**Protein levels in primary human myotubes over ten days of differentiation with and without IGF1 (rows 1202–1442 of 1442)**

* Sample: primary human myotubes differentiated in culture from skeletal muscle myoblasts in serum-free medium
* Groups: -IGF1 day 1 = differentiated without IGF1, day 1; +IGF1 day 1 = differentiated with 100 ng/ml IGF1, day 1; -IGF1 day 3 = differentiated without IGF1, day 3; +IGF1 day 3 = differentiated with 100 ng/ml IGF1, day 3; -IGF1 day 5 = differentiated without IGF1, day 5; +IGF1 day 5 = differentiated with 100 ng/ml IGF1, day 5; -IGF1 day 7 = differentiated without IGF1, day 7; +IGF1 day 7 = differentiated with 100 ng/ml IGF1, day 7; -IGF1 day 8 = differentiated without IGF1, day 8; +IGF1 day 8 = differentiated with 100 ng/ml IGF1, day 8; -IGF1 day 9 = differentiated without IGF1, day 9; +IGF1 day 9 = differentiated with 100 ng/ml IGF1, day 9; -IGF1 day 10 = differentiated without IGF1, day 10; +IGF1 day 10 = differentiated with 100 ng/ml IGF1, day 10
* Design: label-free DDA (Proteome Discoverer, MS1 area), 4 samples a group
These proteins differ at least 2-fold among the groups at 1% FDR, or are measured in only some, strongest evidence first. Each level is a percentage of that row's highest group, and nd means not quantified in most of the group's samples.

Gene,Accession,Protein,-IGF1 day 1,+IGF1 day 1,-IGF1 day 3,+IGF1 day 3,-IGF1 day 5,+IGF1 day 5,-IGF1 day 7,+IGF1 day 7,-IGF1 day 8,+IGF1 day 8,-IGF1 day 9,+IGF1 day 9,-IGF1 day 10,+IGF1 day 10
DYNLRB1,Q9NP97,Dynein light chain roadblock-type 1,66,70,53,69,46,77,63,86,62,99,66,100,62,85
PPIG,Q13427,Peptidyl-prolyl cis-trans isomerase G,78,90,100,76,87,76,20,71,73,64,80,68,73,55
EPG5,Q9HCE0,Ectopic P granules protein 5 homolog,93,88,100,85,91,54,61,43,49,35,68,29,70,38
SRP9,P49458,Signal recognition particle 9 kDa protein,71,77,62,69,44,81,60,76,66,100,58,87,43,70
AKT3,Q9Y243,RAC-gamma serine/threonine-protein kinase,91,87,65,36,56,56,78,34,87,53,41,50,100,36
FAR1,Q8WVX9,Fatty acyl-CoA reductase 1,48,53,60,84,76,94,89,94,89,87,82,100,60,76
PTPN6,P29350,Tyrosine-protein phosphatase non-receptor type 6,51,53,53,45,50,65,57,73,65,81,64,100,56,71
SPG21,Q9NZD8,Maspardin,63,73,100,73,77,59,66,52,56,47,58,36,88,44
SHD,Q96IW2,SH2 domain-containing adapter protein D,44,46,61,75,82,100,99,79,68,73,60,74,41,58
SAMD4A,Q9UPU9,Protein Smaug homolog 1,42,43,58,52,43,59,99,91,92,100,90,100,91,65
GNB4,Q9HAV0,Guanine nucleotide-binding protein subunit beta-4,94,64,100,66,73,37,62,46,67,64,59,50,73,75
GSDME,O60443,Gasdermin-E,100,81,74,74,72,83,64,60,64,44,65,48,58,47
NELFE,P18615,Negative elongation factor E,100,96,95,73,91,69,77,50,48,42,71,50,61,60
SRRM1,Q8IYB3,Serine/arginine repetitive matrix protein 1,35,25,51,39,19,15,19,14,81,33,17,16,100,20
CCDC124,Q96CT7,Coiled-coil domain-containing protein 124,79,42,77,71,77,80,61,100,50,97,74,96,63,93
ATP1A2,P50993,Sodium/potassium-transporting ATPase subunit alpha-2,49,70,65,82,97,100,83,89,73,73,72,76,59,58
MRPS2,Q9Y399,Small ribosomal subunit protein uS2m,30,29,34,33,48,66,45,100,66,89,39,87,28,46
PFDN5,Q99471,Prefoldin subunit 5,100,84,49,66,49,84,94,100,79,84,85,95,44,79
GATAD2A,Q86YP4,Transcriptional repressor p66-alpha,53,64,59,100,74,35,80,59,24,26,62,26,21,24
ARHGEF10,O15013,Rho guanine nucleotide exchange factor 10,36,38,42,56,79,77,97,72,99,69,100,70,95,60
SPTLC2,O15270,Serine palmitoyltransferase 2,100,88,72,67,59,68,55,43,83,71,65,34,61,49
TSC22D2,O75157,TSC22 domain family protein 2,41,51,42,42,40,76,91,68,95,80,97,79,100,77
SMS,P52788,Spermine synthase,100,93,79,67,65,53,58,45,53,50,54,54,52,51
FBXO22,Q8NEZ5,F-box only protein 22,57,56,48,61,45,53,54,78,56,90,87,92,57,100
WDR45B,Q5MNZ6,WD repeat domain phosphoinositide-interacting protein 3,100,78,91,68,64,55,52,47,55,52,52,48,57,58
NDUFB5,O43674,"NADH dehydrogenase [ubiquinone] 1 beta subcomplex subunit 5, mitochondrial",74,70,95,89,99,97,73,98,62,100,68,98,46,89
TSSC4,Q9Y5U2,U5 small nuclear ribonucleoprotein TSSC4,72,72,100,84,84,69,68,53,67,54,69,54,68,50
TSC2,P49815,Tuberin,40,41,35,55,50,89,74,81,71,100,63,83,59,86
MYCBP,Q99417,c-Myc-binding protein,20,32,26,90,41,44,66,45,100,57,68,55,25,46
PBLD,P30039,Phenazine biosynthesis-like domain-containing protein,51,49,54,42,47,50,50,90,63,94,91,100,92,99
TNRC6B,Q9UPQ9,Trinucleotide repeat-containing gene 6B protein,25,23,16,60,83,16,95,81,100,49,60,66,24,90
FBXO7,Q9Y3I1,F-box only protein 7,100,88,78,55,75,45,61,40,58,49,66,49,52,53
MRPL49,Q13405,Large ribosomal subunit protein mL49,98,100,84,73,60,71,37,39,32,29,39,46,30,44
EFR3A,Q14156,Protein EFR3 homolog A,73,60,86,79,100,74,80,81,75,73,71,33,88,100
ARMC9,Q7Z3E5,LisH domain-containing protein ARMC9,61,68,90,35,89,97,68,88,41,78,68,100,61,95
ARPIN,Q7Z6K5,Arpin,100,87,39,68,66,71,68,65,62,70,80,66,82,88
EIF5A,P63241,Eukaryotic translation initiation factor 5A-1,62,68,59,66,55,100,78,92,66,96,62,92,49,81
SDCBP,O00560,Syntenin-1,92,77,100,68,75,44,50,42,60,74,80,65,83,74
RBM22,Q9NW64,Pre-mRNA-splicing factor RBM22,99,99,98,84,100,71,76,57,64,56,73,50,73,66
PLAA,Q9Y263,Phospholipase A-2-activating protein,44,37,49,35,59,39,46,47,71,42,100,63,63,41
WDR11,Q9BZH6,WD repeat-containing protein 11,100,91,71,82,58,61,62,44,64,40,58,50,65,46
SON,P18583,Protein SON,50,53,64,64,75,59,91,52,76,54,100,51,89,58
MAPRE3,Q9UPY8,Microtubule-associated protein RP/EB family member 3,31,34,42,43,49,53,83,73,100,70,94,60,68,70
NUTF2,P61970,Nuclear transport factor 2,51,52,48,58,49,79,68,97,78,100,62,82,49,91
RPRD2,Q5VT52,Regulation of nuclear pre-mRNA domain-containing protein 2,53,59,59,50,65,100,84,71,83,88,85,93,84,81
MTMR9,Q96QG7,Myotubularin-related protein 9,85,100,62,82,63,85,45,62,85,81,69,73,32,62
RPS28,P62857,Small ribosomal subunit protein eS28,33,41,34,36,29,58,39,59,50,100,43,55,26,49
CNOT10,Q9H9A5,CCR4-NOT transcription complex subunit 10,84,100,91,69,87,78,44,42,75,39,66,72,81,70
CAMSAP1,Q5T5Y3,Calmodulin-regulated spectrin-associated protein 1,72,66,100,69,80,56,71,47,66,54,70,56,63,50
ACOT13,Q9NPJ3,Acyl-coenzyme A thioesterase 13,73,50,56,60,74,58,58,82,58,81,79,86,73,100
TATDN1,Q6P1N9,Deoxyribonuclease TATDN1,37,57,49,74,62,81,84,79,66,100,65,92,58,69
UBE2Z,Q9H832,Ubiquitin-conjugating enzyme E2 Z,49,57,61,58,87,54,81,52,83,58,84,52,100,52
KDM1A,O60341,Lysine-specific histone demethylase 1A,76,100,84,87,81,68,67,58,66,57,68,49,69,52
MAN2B2,Q9Y2E5,Epididymis-specific alpha-mannosidase,100,95,91,59,66,43,42,31,58,42,60,38,81,55
CHRNA1,P02708,Acetylcholine receptor subunit alpha,87,86,85,100,81,77,72,52,38,55,53,27,33,35
DOHH,Q9BU89,Deoxyhypusine hydroxylase,50,53,51,35,61,50,78,59,88,67,100,85,74,78
CPSF4,O95639,Cleavage and polyadenylation specificity factor subunit 4,82,90,95,100,92,67,62,46,72,47,70,53,61,55
ACSF3,Q4G176,"Malonate--CoA ligase ACSF3, mitochondrial",61,55,99,81,98,74,100,48,78,57,86,71,88,49
EIF2D,P41214,Eukaryotic translation initiation factor 2D,99,100,94,84,78,84,44,51,46,40,90,47,56,39
SPECC1L,Q69YQ0,Cytospin-A,89,100,81,75,72,70,62,54,58,46,60,67,78,68
CSTB,P04080,Cystatin-B,48,41,46,40,51,55,78,84,64,96,100,87,80,78
MGAT2,Q10469,"Alpha-1,6-mannosyl-glycoprotein 2-beta-N-acetylglucosaminyltransferase",76,76,44,100,68,88,42,82,64,61,70,61,63,68
MICAL3,Q7RTP6,[F-actin]-monooxygenase MICAL3,42,52,49,93,55,100,50,62,64,59,43,40,57,42
OSBPL9,Q96SU4,Oxysterol-binding protein-related protein 9,80,71,61,67,51,88,55,87,32,88,65,100,65,98
DDX56,Q9NY93,Probable ATP-dependent RNA helicase DDX56,36,71,48,100,82,98,99,90,80,74,81,81,83,94
S100A8,P05109,Protein S100-A8,52,49,62,42,91,43,84,36,69,34,100,21,55,31
CDC23,Q9UJX2,Cell division cycle protein 23 homolog,35,34,29,59,50,75,37,71,31,87,64,100,39,61
TERF2IP,Q9NYB0,Telomeric repeat-binding factor 2-interacting protein 1,94,100,95,90,98,78,87,64,84,59,66,68,45,67
SLC39A6,Q13433,Zinc transporter ZIP6,77,100,59,53,57,43,52,36,62,39,43,43,56,35
SMYD3,Q9H7B4,Histone-lysine N-methyltransferase SMYD3,96,100,83,85,76,93,61,75,53,91,68,86,48,65
GABPA,Q06546,GA-binding protein alpha chain,51,39,56,52,67,83,83,78,80,100,81,91,78,86
FAM234A,Q9H0X4,Protein FAM234A,100,93,84,51,59,38,40,62,57,66,66,60,62,63
CRADD,P78560,Death domain-containing protein CRADD,53,53,55,37,44,81,72,81,62,93,75,74,78,100
PDCD10,Q9BUL8,Programmed cell death protein 10,46,41,39,32,35,27,100,30,32,29,39,30,29,35
GALNT1,Q10472,Polypeptide N-acetylgalactosaminyltransferase 1,57,50,47,68,68,90,76,90,85,100,84,100,72,99
YTHDF3,Q7Z739,YTH domain-containing family protein 3,49,60,60,100,78,78,79,76,66,82,65,74,72,72
GXYLT2,A0PJZ3,Glucoside xylosyltransferase 2,57,74,83,100,60,75,58,79,49,69,74,78,56,78
ATP5IF1,Q9UII2,"ATPase inhibitor, mitochondrial",32,30,36,37,35,70,43,65,36,100,38,94,38,63
RETREG2,Q8NC44,Reticulophagy regulator 2,100,91,85,60,65,50,64,62,48,55,55,63,64,66
WFS1,O76024,Wolframin,67,73,80,100,95,91,28,49,65,80,64,70,67,82
TMF1,P82094,TATA element modulatory factor,62,49,56,61,73,71,88,81,100,86,93,80,94,88
CCDC25,Q86WR0,Coiled-coil domain-containing protein 25,95,100,90,84,71,80,61,53,50,50,39,54,51,53
S100A4,P26447,Protein S100-A4,65,59,57,61,51,70,63,86,60,84,59,100,50,86
KANK1,Q14678,KN motif and ankyrin repeat domain-containing protein 1,89,81,86,100,90,90,77,64,57,48,66,37,72,46
VMP1,Q96GC9,Vacuole membrane protein 1,86,100,72,81,73,80,46,87,48,81,42,72,57,57
MRPL24,Q96A35,Large ribosomal subunit protein uL24m,68,55,40,81,92,92,100,89,76,81,68,88,71,78
TSEN15,Q8WW01,tRNA-splicing endonuclease subunit Sen15,45,65,54,97,83,95,87,100,93,74,94,86,76,83
OGFOD3,Q6PK18,2-oxoglutarate and iron-dependent oxygenase domain-containing protein 3,77,100,82,65,73,70,52,66,41,54,51,55,41,60
TYMP,P19971,Thymidine phosphorylase,63,70,64,52,65,37,64,43,75,32,83,53,100,66
DNAJA3,Q96EY1,"DnaJ homolog subfamily A member 3, mitochondrial",53,47,59,69,86,75,78,65,88,70,100,95,79,67
AEBP1,Q8IUX7,Adipocyte enhancer-binding protein 1,64,64,52,100,59,77,45,62,49,56,49,61,54,62
GSK3A,P49840,Glycogen synthase kinase-3 alpha,36,85,89,96,82,87,51,99,92,98,81,96,50,100
NID1,P14543,Nidogen-1,84,65,92,70,71,56,73,42,100,58,87,57,100,60
MIEN1,Q9BRT3,Migration and invasion enhancer 1,48,63,47,76,66,86,100,95,80,91,77,95,87,91
PSD3,Q9NYI0,PH and SEC7 domain-containing protein 3,97,91,97,92,100,84,88,54,58,42,90,38,72,48
XRN1,Q8IZH2,5'-3' exoribonuclease 1,28,33,37,40,59,48,87,90,100,95,86,79,85,77
LIMS4,P0CW20,LIM and senescent cell antigen-like-containing domain protein 4,100,96,86,92,68,70,64,84,51,73,57,66,47,88
PNPLA6,Q8IY17,Patatin-like phospholipase domain-containing protein 6,94,100,75,81,66,67,62,53,66,48,80,64,89,59
SSH3,Q8TE77,Protein phosphatase Slingshot homolog 3,79,75,100,73,96,71,94,75,81,35,94,67,96,76
FSTL1,Q12841,Follistatin-related protein 1,100,73,60,57,36,57,42,52,64,59,82,67,75,54
SUOX,P51687,"Sulfite oxidase, mitochondrial",100,91,88,78,79,64,78,56,59,56,56,52,54,49
HSPB8,Q9UJY1,Heat shock protein beta-8,62,64,54,58,45,68,53,93,56,100,58,81,50,69
LRRN1,Q6UXK5,Leucine-rich repeat neuronal protein 1,24,34,33,51,41,58,35,77,38,98,35,71,39,100
TOM1L1,O75674,TOM1-like protein 1,52,64,59,52,61,87,100,70,87,60,78,84,64,48
CARS2,Q9HA77,"Probable cysteine--tRNA ligase, mitochondrial",100,86,95,81,77,59,61,54,62,53,60,48,66,51
POP4,O95707,Ribonuclease P protein subunit p29,90,74,100,73,38,70,87,33,40,67,79,33,37,42
TBCA,O75347,Tubulin-specific chaperone A,47,50,49,60,49,85,81,85,73,100,64,93,53,84
SUPV3L1,Q8IYB8,"ATP-dependent RNA helicase SUPV3L1, mitochondrial",55,48,90,64,85,94,76,89,67,100,80,100,78,93
RRAS,P10301,Ras-related protein R-Ras,89,89,89,52,62,44,59,38,58,61,85,65,100,89
TEAD1,P28347,Transcriptional enhancer factor TEF-1,61,31,72,78,77,89,92,76,80,100,63,82,50,58
SGSH,P51688,N-sulphoglucosamine sulphohydrolase,63,76,82,39,75,54,89,53,92,62,87,55,100,71
IFITM3,Q01628,Interferon-induced transmembrane protein 3,82,77,56,60,65,57,36,33,74,34,95,41,100,77
OSTF1,Q92882,Osteoclast-stimulating factor 1,100,94,69,64,41,65,45,58,51,67,55,61,50,54
MTA1,Q13330,Metastasis-associated protein MTA1,76,89,74,100,67,66,60,48,60,41,49,54,55,44
AGTRAP,Q6RW13,Type-1 angiotensin II receptor-associated protein,77,78,32,59,50,60,79,81,79,85,82,99,100,100
HSPE1,P61604,"10 kDa heat shock protein, mitochondrial",38,43,49,36,41,72,60,78,58,100,56,80,43,70
ANKRD28,O15084,Serine/threonine-protein phosphatase 6 regulatory ankyrin repeat subunit A,94,87,85,80,100,59,71,62,80,49,86,65,86,57
RRP1B,Q14684,Ribosomal RNA processing protein 1 homolog B,97,80,90,100,82,70,75,51,45,49,64,38,52,51
PPIP5K2,O43314,Inositol hexakisphosphate and diphosphoinositol-pentakisphosphate kinase 2,95,100,86,90,51,73,67,61,60,47,62,64,66,46
ARHGAP18,Q8N392,Rho GTPase-activating protein 18,94,92,80,100,93,72,37,59,45,44,64,60,73,65
OTULIN,Q96BN8,Ubiquitin thioesterase otulin,42,61,35,78,47,74,73,79,58,100,51,97,29,91
COX7A2L,O14548,"Cytochrome c oxidase subunit 7A2-like, mitochondrial",100,91,96,87,88,76,52,48,30,71,74,51,62,72
WDR37,Q9Y2I8,WD repeat-containing protein 37,66,53,54,62,41,67,69,75,66,88,65,100,55,87
MEAK7,Q6P9B6,MTOR-associated protein MEAK7,95,100,77,64,81,41,67,46,59,44,71,62,62,65
KLHL31,Q9H511,Kelch-like protein 31,51,58,54,90,51,95,66,97,45,100,62,84,55,88
TTC4,O95801,Tetratricopeptide repeat protein 4,83,92,63,100,76,84,65,70,49,52,73,61,75,70
GATAD2B,Q8WXI9,Transcriptional repressor p66-beta,55,49,70,53,67,56,69,59,80,59,74,71,100,63
SIL1,Q9H173,Nucleotide exchange factor SIL1,99,77,75,68,96,56,59,47,59,47,75,57,100,48
LBR,Q14739,Delta(14)-sterol reductase LBR,52,54,44,60,39,56,52,91,55,100,46,92,45,93
SNX8,Q9Y5X2,Sorting nexin-8,63,54,77,42,81,63,70,67,75,72,88,66,100,78
NUP214,P35658,Nuclear pore complex protein Nup214,61,58,88,62,62,51,60,46,98,56,54,50,100,48
VAV2,P52735,Guanine nucleotide exchange factor VAV2,100,98,99,98,98,82,82,69,79,48,81,71,74,76
RCN2,Q14257,Reticulocalbin-2,77,100,69,52,48,44,54,53,34,71,54,80,53,62
MRPL9,Q9BYD2,Large ribosomal subunit protein bL9m,85,84,100,65,67,62,52,57,50,53,49,55,45,50
NCOA5,Q9HCD5,Nuclear receptor coactivator 5,100,58,84,81,69,56,71,86,51,46,47,49,66,45
CLTB,P09497,Clathrin light chain B,44,42,43,43,48,78,80,74,67,100,69,87,53,75
GOPC,Q9HD26,Golgi-associated PDZ and coiled-coil motif-containing protein,63,62,94,53,53,49,49,42,78,44,45,42,100,47
VMA21,Q3ZAQ7,Vacuolar ATPase assembly integral membrane protein VMA21,94,59,87,40,90,38,68,41,72,42,83,46,100,51
ALDH1L2,Q3SY69,Mitochondrial 10-formyltetrahydrofolate dehydrogenase,44,41,57,51,60,54,58,54,69,61,76,68,100,79
UBAC2,Q8NBM4,Ubiquitin-associated domain-containing protein 2,48,49,54,53,52,72,69,77,66,100,65,85,60,73
TBRG4,Q969Z0,FAST kinase domain-containing protein 4,84,82,81,77,76,100,70,94,73,79,52,74,44,70
VAMP7,P51809,Vesicle-associated membrane protein 7,56,37,64,91,62,78,40,84,91,88,84,99,89,100
FKBP8,Q14318,Peptidyl-prolyl cis-trans isomerase FKBP8,100,78,65,77,68,54,78,52,62,40,55,57,79,37
PGGT1B,P53609,Geranylgeranyl transferase type-1 subunit beta,47,58,62,69,69,87,73,83,88,95,83,100,77,88
PFDN4,Q9NQP4,Prefoldin subunit 4,54,54,68,46,57,65,71,68,100,88,69,75,92,75
GNS,P15586,N-acetylglucosamine-6-sulfatase,63,53,78,55,53,48,48,46,100,63,49,50,96,55
SLC4A4,Q9Y6R1,Electrogenic sodium bicarbonate cotransporter 1,74,100,44,66,62,63,52,47,65,56,74,33,48,48
TRMT1,Q9NXH9,tRNA (guanine(26)-N(2))-dimethyltransferase,97,80,69,53,88,86,65,39,100,58,65,45,70,71
STX6,O43752,Syntaxin-6,93,100,87,74,62,66,44,50,53,43,39,41,68,54
SACS,Q9NZJ4,Sacsin,70,50,38,65,83,86,62,53,38,45,100,85,67,64
AP1S1,P61966,AP-1 complex subunit sigma-1A,83,100,67,85,67,76,54,49,52,56,51,54,49,66
PSMF1,Q92530,Proteasome inhibitor PI31 subunit,100,85,87,83,82,38,85,70,80,38,73,49,78,54
PPP1CC,P36873,Serine/threonine-protein phosphatase PP1-gamma catalytic subunit,100,76,62,80,60,57,57,58,56,51,58,48,61,47
ZC3H11A,O75152,Zinc finger CCCH domain-containing protein 11A,75,78,62,83,71,85,55,95,49,100,66,97,50,100
PGM2L1,Q6PCE3,"Glucose 1,6-bisphosphate synthase",100,92,82,76,83,48,67,53,76,64,80,69,66,62
ARHGAP6,O43182,Rho GTPase-activating protein 6,62,60,100,70,90,63,83,52,77,51,61,49,76,54
RNF181,Q9P0P0,E3 ubiquitin-protein ligase RNF181,40,73,41,100,55,66,63,76,43,65,62,75,57,56
NDUFA8,P51970,NADH dehydrogenase [ubiquinone] 1 alpha subcomplex subunit 8,75,76,85,69,69,89,67,85,64,100,57,95,46,83
PI4KA,P42356,Phosphatidylinositol 4-kinase alpha,100,92,75,66,72,50,50,45,53,40,66,37,63,39
FHOD1,Q9Y613,FH1/FH2 domain-containing protein 1,56,41,87,64,100,76,64,73,54,61,64,72,82,75
GID8,Q9NWU2,Glucose-induced degradation protein 8 homolog,48,60,57,60,55,52,83,93,68,70,73,100,69,94
IFT25,Q9Y547,Intraflagellar transport protein 25 homolog,100,100,75,82,82,86,80,92,69,79,67,81,49,77
GOLGA5,Q8TBA6,Golgin subfamily A member 5,35,68,39,82,57,82,77,99,69,97,70,100,48,99
TXNL4A,P83876,Thioredoxin-like protein 4A,100,99,99,92,91,47,54,41,52,32,36,54,70,34
CDC73,Q6P1J9,Parafibromin,78,78,100,90,83,75,64,67,84,39,72,55,89,53
DNASE1L1,P49184,Deoxyribonuclease-1-like 1,59,43,70,76,77,86,100,89,88,94,95,83,59,61
HYPK,Q9NX55,Huntingtin-interacting protein K,41,52,36,55,45,93,78,97,65,100,65,81,39,82
CADM2,Q8N3J6,Cell adhesion molecule 2,37,44,46,72,46,81,66,60,48,70,42,100,45,66
MT-CO1,P00395,Cytochrome c oxidase subunit 1,62,61,92,65,100,56,52,50,42,52,47,51,53,52
LYRM4,Q9HD34,LYR motif-containing protein 4,72,68,68,86,75,86,67,91,70,100,64,100,45,90
SREK1,Q8WXA9,Splicing regulatory glutamine/lysine-rich protein 1,55,43,48,63,51,78,68,88,68,100,52,95,45,73
NADK2,Q4G0N4,"NAD kinase 2, mitochondrial",50,69,91,84,84,67,94,82,100,76,97,79,87,89
MRPS28,Q9Y2Q9,Small ribosomal subunit protein bS1m,45,52,57,59,79,100,88,80,84,88,69,91,44,75
SRSF11,Q05519,Serine/arginine-rich splicing factor 11,66,71,100,89,60,62,84,61,79,74,96,42,100,40
AGO3,Q9H9G7,Protein argonaute-3,41,89,79,74,77,77,69,80,66,93,100,73,74,95
ATL3,Q6DD88,Atlastin-3,100,88,100,79,66,45,49,40,65,47,53,42,89,51
SMARCA1,P28370,SWI/SNF-related matrix-associated actin-dependent regulator of chromatin subfamily A member 1,78,64,53,60,62,65,63,48,65,50,98,47,100,44
HAL,P42357,Histidine ammonia-lyase,69,100,69,76,79,64,60,45,38,35,48,46,52,60
LUZP1,Q86V48,Leucine zipper protein 1,100,99,91,94,85,58,61,53,58,44,74,59,73,57
TANC1,Q9C0D5,Protein TANC1,58,46,61,66,53,83,63,79,63,83,55,93,56,100
CYLD,Q9NQC7,Ubiquitin carboxyl-terminal hydrolase CYLD,51,74,46,99,72,99,89,99,77,94,68,100,75,58
SLC27A1,Q6PCB7,Long-chain fatty acid transport protein 1,52,42,62,46,53,54,60,52,83,62,63,62,100,67
NT5DC3,Q86UY8,5'-nucleotidase domain-containing protein 3,68,46,61,55,86,99,94,98,74,71,62,100,75,88
LARP7,Q4G0J3,La-related protein 7,60,67,80,69,93,55,89,60,100,53,74,49,98,54
ELP2,Q6IA86,Elongator complex protein 2,62,72,58,100,49,82,50,76,54,55,52,68,40,67
FRYL,O94915,Protein furry homolog-like,73,100,69,77,57,72,63,51,42,50,46,44,63,42
CLN6,Q9NWW5,Ceroid-lipofuscinosis neuronal protein 6,100,93,79,37,74,59,60,84,41,83,44,75,59,62
CASP4,P49662,Caspase-4,100,95,81,68,71,63,61,60,56,49,71,57,59,69
NOB1,Q9ULX3,RNA-binding protein NOB1,76,97,76,100,70,72,65,52,53,51,65,50,60,47
UBE2H,P62256,Ubiquitin-conjugating enzyme E2 H,61,100,51,75,65,68,75,91,54,93,51,49,45,68
ITGA1,P56199,Integrin alpha-1,69,56,56,70,42,63,65,70,77,56,65,67,75,100
ITGA4,P13612,Integrin alpha-4,56,49,75,86,76,98,100,93,65,86,74,89,100,89
KIAA2013,Q8IYS2,Uncharacterized protein KIAA2013,73,100,47,65,64,67,52,65,42,70,49,65,47,58
PIK3C3,Q8NEB9,Phosphatidylinositol 3-kinase catalytic subunit type 3,74,100,67,100,59,66,37,40,42,48,55,55,59,55
YIPF3,Q9GZM5,Protein YIPF3,49,100,41,77,60,88,64,83,71,78,49,42,67,48
PHAX,Q9H814,Phosphorylated adapter RNA export protein,63,100,55,48,53,48,41,35,40,49,37,54,46,57
NBN,O60934,Nibrin,40,42,42,37,40,86,47,62,100,72,37,62,39,72
MAP2K4,P45985,Dual specificity mitogen-activated protein kinase kinase 4,76,69,100,49,79,49,81,52,85,55,90,60,100,67
LMF2,Q9BU23,Lipase maturation factor 2,100,96,69,77,66,74,66,81,48,78,63,88,55,97
SBF1,O95248,Myotubularin-related protein 5,81,87,80,100,74,83,75,69,52,52,89,64,50,55
RRP12,Q5JTH9,RRP12-like protein,61,59,84,69,90,65,57,51,46,51,91,59,100,56
HEATR5A,Q86XA9,HEAT repeat-containing protein 5A,100,90,62,73,58,56,58,59,52,51,63,56,49,56
COG1,Q8WTW3,Conserved oligomeric Golgi complex subunit 1,49,72,72,75,95,91,97,100,91,97,99,95,94,96
EXOSC6,Q5RKV6,Exosome complex component MTR3,100,96,93,87,100,60,59,64,78,44,72,47,77,73
LGALS1,P09382,Galectin-1,77,78,56,60,40,72,53,81,65,100,52,86,49,77
TSPYL5,Q86VY4,Testis-specific Y-encoded-like protein 5,100,82,53,72,72,98,73,45,55,45,83,68,53,46
STK25,O00506,Serine/threonine-protein kinase 25,58,56,41,76,100,93,91,73,80,60,92,60,81,62
MAN2C1,Q9NTJ4,Alpha-mannosidase 2C1,44,54,49,41,63,60,58,69,98,64,74,88,100,99
OSBPL11,Q9BXB4,Oxysterol-binding protein-related protein 11,79,97,71,100,79,81,58,42,66,60,60,69,64,66
TBL3,Q12788,Transducin beta-like protein 3,87,81,96,82,100,80,92,72,76,55,63,64,77,47
NDUFAF4,Q9P032,NADH dehydrogenase [ubiquinone] 1 alpha subcomplex assembly factor 4,100,68,72,76,67,79,52,75,50,75,60,68,46,57
UBTF,P17480,Nucleolar transcription factor 1,92,87,90,100,75,68,75,51,60,53,60,48,75,73
LCMT1,Q9UIC8,Leucine carboxyl methyltransferase 1,66,60,40,65,60,72,67,82,66,93,62,100,79,82
MDP1,Q86V88,Magnesium-dependent phosphatase 1,99,93,100,76,84,49,87,82,86,88,88,77,85,92
COMMD7,Q86VX2,COMM domain-containing protein 7,78,68,87,58,100,52,53,50,72,58,71,55,93,76
RBBP9,O75884,Serine hydrolase RBBP9,69,63,70,53,57,40,88,54,61,67,100,52,64,64
ABR,Q12979,Active breakpoint cluster region-related protein,94,100,91,73,77,79,72,80,63,68,65,77,48,63
RASA3,Q14644,Ras GTPase-activating protein 3,100,85,80,88,79,62,52,49,60,43,67,48,40,44
UTP14A,Q9BVJ6,U3 small nucleolar RNA-associated protein 14 homolog A,46,78,95,98,100,84,70,65,66,53,95,47,70,42
FBLIM1,Q8WUP2,Filamin-binding LIM protein 1,46,52,51,75,61,100,71,96,61,65,55,65,49,71
DHX38,Q92620,Pre-mRNA-splicing factor ATP-dependent RNA helicase PRP16,82,100,91,85,64,73,78,55,80,45,80,56,88,40
ATP6V1F,Q16864,V-type proton ATPase subunit F,52,71,49,79,49,92,62,89,63,100,67,92,57,89
HARS2,P49590,"Histidine--tRNA ligase, mitochondrial",76,80,65,87,88,73,100,71,89,64,92,86,85,42
CNPY2,Q9Y2B0,Protein canopy homolog 2,51,61,63,87,77,100,88,76,41,89,72,97,88,90
MTAP,Q13126,S-methyl-5'-thioadenosine phosphorylase,100,89,45,49,50,61,67,60,74,66,70,67,63,59
ARHGEF1,Q92888,Rho guanine nucleotide exchange factor 1,74,100,88,79,74,67,77,92,58,64,77,98,43,99
SPECC1,Q5M775,Cytospin-B,71,100,63,93,82,91,58,64,65,68,48,70,72,69
SLC4A1AP,Q9BWU0,Kanadaptin,63,66,48,100,68,86,73,85,62,58,79,73,67,67
MIX23,Q4VC31,Protein MIX23,61,63,67,47,60,95,77,92,84,100,85,97,54,87
NIP7,Q9Y221,60S ribosome subunit biogenesis protein NIP7 homolog,78,79,93,100,82,87,70,51,90,49,71,47,76,49
RANBP9,Q96S59,Ran-binding protein 9,69,76,49,76,67,87,62,87,70,92,59,89,74,100
RPLP1,P05386,Large ribosomal subunit protein P1,100,89,90,47,78,64,67,62,65,62,75,65,73,68
ITSN1,Q15811,Intersectin-1,70,52,94,59,68,58,67,79,63,49,72,58,100,54
CNBP,P62633,CCHC-type zinc finger nucleic acid binding protein,64,77,77,72,62,100,57,70,53,75,67,79,48,59
BOP1,Q14137,Ribosome biogenesis protein BOP1,53,62,79,86,98,67,63,53,100,63,75,49,78,74
ST13P4,Q8IZP2,Putative protein FAM10A4,47,51,47,50,56,69,57,88,71,100,61,72,55,91
RPL7L1,Q6DKI1,Ribosomal protein uL30-like,49,86,86,72,76,52,100,49,81,69,72,62,88,52
FADS3,Q9Y5Q0,Fatty acid desaturase 3,62,64,59,78,81,100,50,74,58,73,71,99,67,56
TMX2,Q9Y320,Thioredoxin-related transmembrane protein 2,100,69,64,72,68,58,55,66,50,59,78,55,70,62
ARLN,Q8WVX3,Sarcoplasmic/endoplasmic reticulum calcium ATPase regulator ARLN,70,64,49,72,60,79,54,81,71,85,81,100,70,79
GTF2A2,P52657,Transcription initiation factor IIA subunit 2,100,76,69,64,68,71,58,52,57,50,50,54,61,53